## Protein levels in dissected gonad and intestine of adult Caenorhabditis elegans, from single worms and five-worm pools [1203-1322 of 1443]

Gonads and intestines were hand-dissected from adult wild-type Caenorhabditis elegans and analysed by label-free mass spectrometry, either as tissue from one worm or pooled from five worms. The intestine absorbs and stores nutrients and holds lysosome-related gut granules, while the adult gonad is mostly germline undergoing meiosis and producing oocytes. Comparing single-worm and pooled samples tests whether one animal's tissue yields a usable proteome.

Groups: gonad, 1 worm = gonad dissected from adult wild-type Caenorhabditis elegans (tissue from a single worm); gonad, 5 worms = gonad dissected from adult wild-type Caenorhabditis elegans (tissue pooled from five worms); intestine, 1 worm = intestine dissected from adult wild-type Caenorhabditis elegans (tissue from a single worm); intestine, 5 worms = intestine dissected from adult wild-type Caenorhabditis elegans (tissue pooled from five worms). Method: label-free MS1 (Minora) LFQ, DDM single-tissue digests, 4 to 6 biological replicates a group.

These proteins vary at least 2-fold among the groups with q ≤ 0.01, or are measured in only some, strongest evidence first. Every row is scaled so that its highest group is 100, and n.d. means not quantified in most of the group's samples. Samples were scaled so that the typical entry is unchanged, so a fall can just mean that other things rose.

• eif-3.K – Eukaryotic translation initiation factor 3 subunit K | gonad, 1 worm = 98, gonad, 5 worms = 100, intestine, 1 worm = 49, intestine, 5 worms = 72
• ech-5 – Enoyl-CoA Hydratase | gonad, 1 worm = 49, gonad, 5 worms = 36, intestine, 1 worm = 100, intestine, 5 worms = 98
• fat-3 – Delta(6)-fatty-acid desaturase fat-3 | gonad, 1 worm = n.d., gonad, 5 worms = n.d., intestine, 1 worm = 66, intestine, 5 worms = 100
• ymel-1 – ATP-dependent zinc metalloprotease YME1 homolog | gonad, 1 worm = 33, gonad, 5 worms = 100, intestine, 1 worm = n.d., intestine, 5 worms = 36
• mrps-17 – Small ribosomal subunit protein uS17m | gonad, 1 worm = 100, gonad, 5 worms = 85, intestine, 1 worm = 40, intestine, 5 worms = 64
• nduo-1 – NADH-ubiquinone oxidoreductase chain 1 | gonad, 1 worm = 59, gonad, 5 worms = 38, intestine, 1 worm = 100, intestine, 5 worms = 100
• npp-5 – Nuclear pore complex protein 5 | gonad, 1 worm = 50, gonad, 5 worms = 100, intestine, 1 worm = n.d., intestine, 5 worms = n.d.
• cyp-25a2 – CYtochrome P450 family | gonad, 1 worm = n.d., gonad, 5 worms = n.d., intestine, 1 worm = 100, intestine, 5 worms = 63
• Y92H12BR.3 – Uncharacterized protein Y92H12BR.3 | gonad, 1 worm = 77, gonad, 5 worms = 100, intestine, 1 worm = 34, intestine, 5 worms = 63
• sar-1 – Small COPII coat GTPase SAR1 | gonad, 1 worm = 55, gonad, 5 worms = 46, intestine, 1 worm = 97, intestine, 5 worms = 100
• eif-3.B – Eukaryotic translation initiation factor 3 subunit B | gonad, 1 worm = 100, gonad, 5 worms = 92, intestine, 1 worm = 49, intestine, 5 worms = 58
• hpo-18 – ATP synthase subunit epsilon, mitochondrial | gonad, 1 worm = 45, gonad, 5 worms = 45, intestine, 1 worm = 88, intestine, 5 worms = 100
• pbs-1 – Proteasome subunit beta | gonad, 1 worm = 85, gonad, 5 worms = 100, intestine, 1 worm = 46, intestine, 5 worms = 49
• eif-3.D – Eukaryotic translation initiation factor 3 subunit D | gonad, 1 worm = 100, gonad, 5 worms = 93, intestine, 1 worm = 49, intestine, 5 worms = 59
• spd-5 – Spindle-defective protein 5 | gonad, 1 worm = 31, gonad, 5 worms = 100, intestine, 1 worm = n.d., intestine, 5 worms = n.d.
• rha-1 – ATP-dependent RNA helicase A | gonad, 1 worm = 36, gonad, 5 worms = 100, intestine, 1 worm = n.d., intestine, 5 worms = n.d.
• fzo-1 – Transmembrane GTPase fzo-1 | gonad, 1 worm = 35, gonad, 5 worms = 100, intestine, 1 worm = n.d., intestine, 5 worms = 37
• fkb-1 – peptidylprolyl isomerase | gonad, 1 worm = 54, gonad, 5 worms = 45, intestine, 1 worm = 88, intestine, 5 worms = 100
• CELE_F59C6.5 – NADH dehydrogenase [ubiquinone] 1 beta subcomplex subunit 10 | gonad, 1 worm = 43, gonad, 5 worms = 48, intestine, 1 worm = 93, intestine, 5 worms = 100
• pmp-2 – Peroxisomal Membrane Protein related | gonad, 1 worm = n.d., gonad, 5 worms = n.d., intestine, 1 worm = 100, intestine, 5 worms = 35
• hsp-110 – Heat shock protein 110 | gonad, 1 worm = 95, gonad, 5 worms = 100, intestine, 1 worm = 37, intestine, 5 worms = 41
• rpt-2 – Probable 26S proteasome regulatory subunit 4 | gonad, 1 worm = 90, gonad, 5 worms = 100, intestine, 1 worm = 48, intestine, 5 worms = 61
• smc-4 – Structural maintenance of chromosomes protein 4 | gonad, 1 worm = 33, gonad, 5 worms = 100, intestine, 1 worm = n.d., intestine, 5 worms = n.d.
• tre-3 – Trehalase | gonad, 1 worm = n.d., gonad, 5 worms = n.d., intestine, 1 worm = 31, intestine, 5 worms = 100
• mrp-3 – Uncharacterized protein | gonad, 1 worm = n.d., gonad, 5 worms = n.d., intestine, 1 worm = 30, intestine, 5 worms = 100
• lin-53 – Probable histone-binding protein lin-53 | gonad, 1 worm = 100, gonad, 5 worms = 94, intestine, 1 worm = 36, intestine, 5 worms = 36
• rpt-1 – 26S proteasome regulatory subunit 7 | gonad, 1 worm = 84, gonad, 5 worms = 100, intestine, 1 worm = 48, intestine, 5 worms = 56
• CELE_Y69A2AR.3 – NADH dehydrogenase [ubiquinone] flavoprotein 3, mitochondrial | gonad, 1 worm = 39, gonad, 5 worms = 77, intestine, 1 worm = 93, intestine, 5 worms = 100
• gcp-2.1 – Glutamate carboxypeptidase 2 homolog | gonad, 1 worm = n.d., gonad, 5 worms = n.d., intestine, 1 worm = 31, intestine, 5 worms = 100
• CELE_T07D3.9 – HotDog ACOT-type domain-containing protein | gonad, 1 worm = n.d., gonad, 5 worms = n.d., intestine, 1 worm = 52, intestine, 5 worms = 100
• ife-2 – Eukaryotic translation initiation factor 4E-2 | gonad, 1 worm = 60, gonad, 5 worms = 38, intestine, 1 worm = 80, intestine, 5 worms = 100
• mlc-5 – Myosin-2 essential light chain | gonad, 1 worm = 68, gonad, 5 worms = 60, intestine, 1 worm = 37, intestine, 5 worms = 100
• cec-1 – Chromo domain-containing protein cec-1 | gonad, 1 worm = n.d., gonad, 5 worms = n.d., intestine, 1 worm = 100, intestine, 5 worms = 38
• R07B1.3 – Uncharacterized protein R07B1.3 | gonad, 1 worm = n.d., gonad, 5 worms = n.d., intestine, 1 worm = 100, intestine, 5 worms = 27
• mrpl-34 – L51_S25_CI-B8 domain-containing protein | gonad, 1 worm = 100, gonad, 5 worms = 91, intestine, 1 worm = 42, intestine, 5 worms = 95
• clec-84 – C-type lectin domain-containing protein | gonad, 1 worm = n.d., gonad, 5 worms = n.d., intestine, 1 worm = 100, intestine, 5 worms = 24
• ajm-1 – Apical junction molecule ajm-1 | gonad, 1 worm = n.d., gonad, 5 worms = n.d., intestine, 1 worm = 24, intestine, 5 worms = 100
• CELE_W04C9.2 – MICOS complex subunit MIC13 | gonad, 1 worm = 46, gonad, 5 worms = 50, intestine, 1 worm = 100, intestine, 5 worms = 97
• chil-10 – GH18 domain-containing protein | gonad, 1 worm = n.d., gonad, 5 worms = n.d., intestine, 1 worm = 100, intestine, 5 worms = 39
• let-502 – Rho-associated protein kinase let-502 | gonad, 1 worm = 37, gonad, 5 worms = 100, intestine, 1 worm = n.d., intestine, 5 worms = n.d.
• chc-1 – Probable clathrin heavy chain 1 | gonad, 1 worm = 44, gonad, 5 worms = 45, intestine, 1 worm = 100, intestine, 5 worms = 85
• sec-23 – Protein transport protein SEC23 | gonad, 1 worm = 45, gonad, 5 worms = 43, intestine, 1 worm = 100, intestine, 5 worms = 65
• F54A3.5 – MICOS complex subunit Mic10 | gonad, 1 worm = 50, gonad, 5 worms = 41, intestine, 1 worm = 100, intestine, 5 worms = 97
• rpn-12 – 26S proteasome non-ATPase regulatory subunit 8 | gonad, 1 worm = 94, gonad, 5 worms = 100, intestine, 1 worm = 59, intestine, 5 worms = 50
• wah-1 – Worm AIF (Apoptosis inducing factor) Homolog | gonad, 1 worm = 77, gonad, 5 worms = 83, intestine, 1 worm = 44, intestine, 5 worms = 100
• lec-1 – 32 kDa beta-galactoside-binding lectin | gonad, 1 worm = 63, gonad, 5 worms = 49, intestine, 1 worm = 100, intestine, 5 worms = 79
• nkb-1 – Sodium/potassium-transporting ATPase subunit beta-1 | gonad, 1 worm = 45, gonad, 5 worms = 50, intestine, 1 worm = 99, intestine, 5 worms = 100
• C17G10.1 – uS12 prolyl 3-hydroxylase | gonad, 1 worm = 41, gonad, 5 worms = 100, intestine, 1 worm = n.d., intestine, 5 worms = n.d.
• CELE_T21B10.3 – THO complex subunit 2 | gonad, 1 worm = 44, gonad, 5 worms = 100, intestine, 1 worm = n.d., intestine, 5 worms = n.d.
• CELE_K10C3.5 – Tr-type G domain-containing protein | gonad, 1 worm = 45, gonad, 5 worms = 100, intestine, 1 worm = n.d., intestine, 5 worms = 40
• asps-1 – TUG-UBL1 domain-containing protein | gonad, 1 worm = 46, gonad, 5 worms = 100, intestine, 1 worm = n.d., intestine, 5 worms = n.d.
• CELE_ZK809.3 – NADH dehydrogenase [ubiquinone] 1 beta subcomplex subunit 6 | gonad, 1 worm = 44, gonad, 5 worms = 47, intestine, 1 worm = 90, intestine, 5 worms = 100
• nars-1 – Asparagine--tRNA ligase, cytoplasmic | gonad, 1 worm = 100, gonad, 5 worms = 100, intestine, 1 worm = 42, intestine, 5 worms = 62
• ekl-1 – Tudor domain-containing protein | gonad, 1 worm = 40, gonad, 5 worms = 100, intestine, 1 worm = n.d., intestine, 5 worms = n.d.
• abhd-3.2 – Protein abhd-3.2 | gonad, 1 worm = n.d., gonad, 5 worms = n.d., intestine, 1 worm = 39, intestine, 5 worms = 100
• CELE_F25H2.4 – MPN domain-containing protein | gonad, 1 worm = 49, gonad, 5 worms = 58, intestine, 1 worm = 100, intestine, 5 worms = 97
• amt-4 – Ammonium transporter | gonad, 1 worm = n.d., gonad, 5 worms = n.d., intestine, 1 worm = 100, intestine, 5 worms = 34
• CELE_F02E9.10 – WD_REPEATS_REGION domain-containing protein | gonad, 1 worm = 47, gonad, 5 worms = 100, intestine, 1 worm = n.d., intestine, 5 worms = n.d.
• CELE_F53F4.11 – Ribosomal L1 domain-containing protein | gonad, 1 worm = 100, gonad, 5 worms = 95, intestine, 1 worm = 43, intestine, 5 worms = 51
• CELE_F56A8.3 – Disease resistance R13L4/SHOC-2-like LRR domain-containing protein | gonad, 1 worm = 50, gonad, 5 worms = 47, intestine, 1 worm = 100, intestine, 5 worms = 75
• ima-3 – Importin subunit alpha-3 | gonad, 1 worm = 99, gonad, 5 worms = 100, intestine, 1 worm = 46, intestine, 5 worms = 55
• lys-2 – Lysozyme-like protein 2 | gonad, 1 worm = n.d., gonad, 5 worms = n.d., intestine, 1 worm = 100, intestine, 5 worms = 45
• pdha-1 – Probable pyruvate dehydrogenase E1 component subunit alpha, mitochondrial | gonad, 1 worm = 50, gonad, 5 worms = 49, intestine, 1 worm = 73, intestine, 5 worms = 100
• acer-1 – Acetyl-CoA hydrolase | gonad, 1 worm = 50, gonad, 5 worms = 51, intestine, 1 worm = 76, intestine, 5 worms = 100
• C53D5.5 – Gamma-glutamyltranspeptidase 1 | gonad, 1 worm = n.d., gonad, 5 worms = n.d., intestine, 1 worm = 37, intestine, 5 worms = 100
• pbs-7 – Proteasome subunit beta | gonad, 1 worm = 100, gonad, 5 worms = 90, intestine, 1 worm = 59, intestine, 5 worms = 48
• abcf-3 – ABC transporter, class F | gonad, 1 worm = 100, gonad, 5 worms = 99, intestine, 1 worm = 44, intestine, 5 worms = 75
• spcs-2 – Signal peptidase complex subunit 2 | gonad, 1 worm = 47, gonad, 5 worms = 53, intestine, 1 worm = 100, intestine, 5 worms = 97
• trm-2a – tRNA (uracil(54)-C(5))-methyltransferase | gonad, 1 worm = 49, gonad, 5 worms = 100, intestine, 1 worm = n.d., intestine, 5 worms = 51
• sax-7 – Fibronectin type-III domain-containing protein | gonad, 1 worm = 35, gonad, 5 worms = 100, intestine, 1 worm = n.d., intestine, 5 worms = n.d.
• acp-5 – ACid Phosphatase family | gonad, 1 worm = n.d., gonad, 5 worms = n.d., intestine, 1 worm = 37, intestine, 5 worms = 100
• ctsa-2 – Carboxypeptidase | gonad, 1 worm = n.d., gonad, 5 worms = n.d., intestine, 1 worm = 75, intestine, 5 worms = 100
• usp-39 – Ubiquitin Specific Protease | gonad, 1 worm = 45, gonad, 5 worms = 100, intestine, 1 worm = n.d., intestine, 5 worms = n.d.
• wars-1 – tryptophan--tRNA ligase | gonad, 1 worm = 100, gonad, 5 worms = 100, intestine, 1 worm = 53, intestine, 5 worms = 45
• C39H7.4 – MARVEL domain-containing protein | gonad, 1 worm = n.d., gonad, 5 worms = n.d., intestine, 1 worm = 45, intestine, 5 worms = 100
• CELE_K08F4.3 – Translocon-associated protein subunit beta | gonad, 1 worm = 48, gonad, 5 worms = 100, intestine, 1 worm = n.d., intestine, 5 worms = n.d.
• dct-11 – DAF-16/FOXO Controlled, germline Tumor affecting | gonad, 1 worm = n.d., gonad, 5 worms = n.d., intestine, 1 worm = 32, intestine, 5 worms = 100
• faah-2 – Amidase domain-containing protein | gonad, 1 worm = n.d., gonad, 5 worms = n.d., intestine, 1 worm = 100, intestine, 5 worms = 75
• oma-1 – CCCH-type zinc finger protein oma-1 | gonad, 1 worm = 47, gonad, 5 worms = 100, intestine, 1 worm = n.d., intestine, 5 worms = n.d.
• CELE_Y71H2AM.4 – NADH dehydrogenase [ubiquinone] 1 subunit C2 | gonad, 1 worm = 50, gonad, 5 worms = 49, intestine, 1 worm = 86, intestine, 5 worms = 100
• tbh-1 – Tyramine beta-hydroxylase | gonad, 1 worm = 33, gonad, 5 worms = 100, intestine, 1 worm = n.d., intestine, 5 worms = n.d.
• gba-4 – Putative glucosylceramidase 4 | gonad, 1 worm = n.d., gonad, 5 worms = n.d., intestine, 1 worm = 62, intestine, 5 worms = 100
• aman-2 – Alpha-mannosidase | gonad, 1 worm = n.d., gonad, 5 worms = n.d., intestine, 1 worm = 42, intestine, 5 worms = 100
• CELE_Y49E10.4 – protein disulfide-isomerase | gonad, 1 worm = 49, gonad, 5 worms = 100, intestine, 1 worm = n.d., intestine, 5 worms = n.d.
• pbo-1 – EF-hand domain-containing protein | gonad, 1 worm = n.d., gonad, 5 worms = n.d., intestine, 1 worm = 100, intestine, 5 worms = 43
• rpn-11 – 26S proteasome non-ATPase regulatory subunit 14 | gonad, 1 worm = 90, gonad, 5 worms = 100, intestine, 1 worm = 49, intestine, 5 worms = 64
• F49C12.11 – Translation machinery-associated protein 7 homolog | gonad, 1 worm = 100, gonad, 5 worms = 92, intestine, 1 worm = 48, intestine, 5 worms = 67
• syx-5 – Putative syntaxin-5 | gonad, 1 worm = n.d., gonad, 5 worms = 50, intestine, 1 worm = n.d., intestine, 5 worms = 100
• vit-6 – Vitellogenin-6 | gonad, 1 worm = 49, gonad, 5 worms = 54, intestine, 1 worm = 91, intestine, 5 worms = 100
• gld-2 – Poly(A) RNA polymerase gld-2 | gonad, 1 worm = 42, gonad, 5 worms = 100, intestine, 1 worm = n.d., intestine, 5 worms = n.d.
• nspg-13 – Nematode Specific Peptide family | gonad, 1 worm = n.d., gonad, 5 worms = n.d., intestine, 1 worm = 100, intestine, 5 worms = 45
• CELE_F22E5.1 – Uncharacterized protein | gonad, 1 worm = n.d., gonad, 5 worms = n.d., intestine, 1 worm = 100, intestine, 5 worms = 43
• clec-83 – C-type lectin domain-containing protein | gonad, 1 worm = n.d., gonad, 5 worms = n.d., intestine, 1 worm = 100, intestine, 5 worms = 59
• gfi-1 – GEI-4 (Four) Interacting protein | gonad, 1 worm = n.d., gonad, 5 worms = n.d., intestine, 1 worm = 100, intestine, 5 worms = 39
• CELE_R193.2 – VWFA domain-containing protein | gonad, 1 worm = n.d., gonad, 5 worms = n.d., intestine, 1 worm = 76, intestine, 5 worms = 100
• rod-1 – Kinetochore-associated protein rod-1 | gonad, 1 worm = 42, gonad, 5 worms = 100, intestine, 1 worm = n.d., intestine, 5 worms = n.d.
• obr-1 – Oxysterol-binding protein | gonad, 1 worm = n.d., gonad, 5 worms = n.d., intestine, 1 worm = 40, intestine, 5 worms = 100
• CELE_H14E04.2 – Nucleoside phosphorylase domain-containing protein | gonad, 1 worm = 43, gonad, 5 worms = 100, intestine, 1 worm = n.d., intestine, 5 worms = n.d.
• CELE_T25C12.3 – C-type LECtin | gonad, 1 worm = n.d., gonad, 5 worms = n.d., intestine, 1 worm = 100, intestine, 5 worms = 51
• lotr-1 – Lotus (LOTUS) and TudoR domain containing | gonad, 1 worm = 43, gonad, 5 worms = 100, intestine, 1 worm = n.d., intestine, 5 worms = n.d.
• rnp-8 – RRM domain-containing protein | gonad, 1 worm = 37, gonad, 5 worms = 100, intestine, 1 worm = n.d., intestine, 5 worms = n.d.
• aqp-4 – AQuaPorin or aquaglyceroporin related | gonad, 1 worm = n.d., gonad, 5 worms = n.d., intestine, 1 worm = 100, intestine, 5 worms = 46
• CELE_T28F3.8 – EGF-like domain-containing protein | gonad, 1 worm = n.d., gonad, 5 worms = n.d., intestine, 1 worm = 100, intestine, 5 worms = 49
• acl-7 – Dihydroxyacetone phosphate acyltransferase | gonad, 1 worm = n.d., gonad, 5 worms = n.d., intestine, 1 worm = 100, intestine, 5 worms = 50
• ppw-2 – Piwi-like protein | gonad, 1 worm = 48, gonad, 5 worms = 100, intestine, 1 worm = n.d., intestine, 5 worms = n.d.
• pgp-1 – Multidrug resistance protein pgp-1 | gonad, 1 worm = n.d., gonad, 5 worms = n.d., intestine, 1 worm = 31, intestine, 5 worms = 100
• kdin-1 – KAP NTPase domain-containing protein | gonad, 1 worm = n.d., gonad, 5 worms = n.d., intestine, 1 worm = 42, intestine, 5 worms = 100
• pho-13 – Intestinal acid PHOsphatase | gonad, 1 worm = n.d., gonad, 5 worms = n.d., intestine, 1 worm = 41, intestine, 5 worms = 100
• CELE_F55G11.4 – CUB_2 domain-containing protein | gonad, 1 worm = n.d., gonad, 5 worms = n.d., intestine, 1 worm = 33, intestine, 5 worms = 100
• sec-22 – Yeast SEC homolog | gonad, 1 worm = n.d., gonad, 5 worms = n.d., intestine, 1 worm = 71, intestine, 5 worms = 100
• acl-2 – Putative 1-acyl-sn-glycerol-3-phosphate acyltransferase acl-2 | gonad, 1 worm = n.d., gonad, 5 worms = n.d., intestine, 1 worm = 100, intestine, 5 worms = 49
• CELE_T05C3.6 – PLD phosphodiesterase domain-containing protein | gonad, 1 worm = n.d., gonad, 5 worms = n.d., intestine, 1 worm = 47, intestine, 5 worms = 100
• pgp-9 – p-GlycoProtein related | gonad, 1 worm = n.d., gonad, 5 worms = n.d., intestine, 1 worm = 45, intestine, 5 worms = 100
• CELE_F48D6.4 – 28S ribosomal protein S36, mitochondrial | gonad, 1 worm = n.d., gonad, 5 worms = n.d., intestine, 1 worm = 49, intestine, 5 worms = 100
• CELE_F58A6.1 – Delta(3,5)-Delta(2,4)-dienoyl-CoA isomerase, mitochondrial | gonad, 1 worm = n.d., gonad, 5 worms = n.d., intestine, 1 worm = 53, intestine, 5 worms = 100
• CELE_W05H9.1 – Lysosome-Related Organelle protein | gonad, 1 worm = n.d., gonad, 5 worms = n.d., intestine, 1 worm = 100, intestine, 5 worms = 81
• CELE_Y54G2A.45 – Lipase_3 domain-containing protein | gonad, 1 worm = n.d., gonad, 5 worms = n.d., intestine, 1 worm = 100, intestine, 5 worms = 47
• clec-41 – C-type LECtin | gonad, 1 worm = n.d., gonad, 5 worms = n.d., intestine, 1 worm = 100, intestine, 5 worms = 43
• tba-7 – Tubulin alpha chain | gonad, 1 worm = n.d., gonad, 5 worms = n.d., intestine, 1 worm = 100, intestine, 5 worms = 54
• hil-4 – Histone H1.4 | gonad, 1 worm = 100, gonad, 5 worms = 54, intestine, 1 worm = n.d., intestine, 5 worms = n.d.